## Time-of-day profile of polar metabolites in the particulate microbial community of North Pacific Subtropical Gyre surface water

Seawater from 15 m depth in the open-ocean North Pacific Subtropical Gyre was filtered every four hours over about eight days, capturing the particulate microbial community of cyanobacteria, other phytoplankton and heterotrophic bacteria. Polar metabolites were extracted from the filters and measured by targeted LC-MS, and samples were grouped by local sampling time. Much of the community runs on a light-driven daily cycle: photosynthesis fixes carbon by day, and respiration and some storage use follow at night.

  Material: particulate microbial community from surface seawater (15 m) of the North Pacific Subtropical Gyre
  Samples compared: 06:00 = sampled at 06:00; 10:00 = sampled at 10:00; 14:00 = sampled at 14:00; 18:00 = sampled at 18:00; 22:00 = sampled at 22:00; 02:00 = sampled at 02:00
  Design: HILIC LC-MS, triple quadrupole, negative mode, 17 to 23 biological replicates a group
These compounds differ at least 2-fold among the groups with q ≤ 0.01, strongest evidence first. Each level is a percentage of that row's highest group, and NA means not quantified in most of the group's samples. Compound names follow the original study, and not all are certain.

  Trehalose | 06:00 = 6, 10:00 = 17, 14:00 = 60, 18:00 = 100, 22:00 = 18, 02:00 = 6
  Sucrose | 06:00 = 37, 10:00 = 27, 14:00 = 54, 18:00 = 91, 22:00 = 100, 02:00 = 77
  Gluconic acid | 06:00 = 26, 10:00 = 43, 14:00 = 100, 18:00 = 75, 22:00 = 44, 02:00 = 36
  Ribose 5-phosphate | 06:00 = 30, 10:00 = 85, 14:00 = 84, 18:00 = 72, 22:00 = 100, 02:00 = 74
  2,3-Dihydroxypropane-1-sulfonate | 06:00 = 36, 10:00 = 45, 14:00 = 86, 18:00 = 100, 22:00 = 69, 02:00 = 53
  AMP | 06:00 = 59, 10:00 = 64, 14:00 = 100, 18:00 = 80, 22:00 = 75, 02:00 = 41
  UDP-glucosamine | 06:00 = 54, 10:00 = 90, 14:00 = 100, 18:00 = 61, 22:00 = 51, 02:00 = 50

Trehalose shows the sharpest daily swing, building through the day to a peak at 18:00 and dropping to low levels by 22:00 and through the night. This fits carbohydrate storage by the nitrogen-fixing cyanobacterium Crocosphaera, which uses daytime reserves to power nitrogen fixation in the dark. DHPS, a sulfonate made by diatoms among other phytoplankton, also peaks at dusk, and sucrose stays high from 18:00 through 22:00, so these samples are mixtures of many organisms with overlapping daily cycles. Replicates at each time point include triplicate filters from the same water cast, pooled across days, so they represent fewer independent samplings than their number suggests.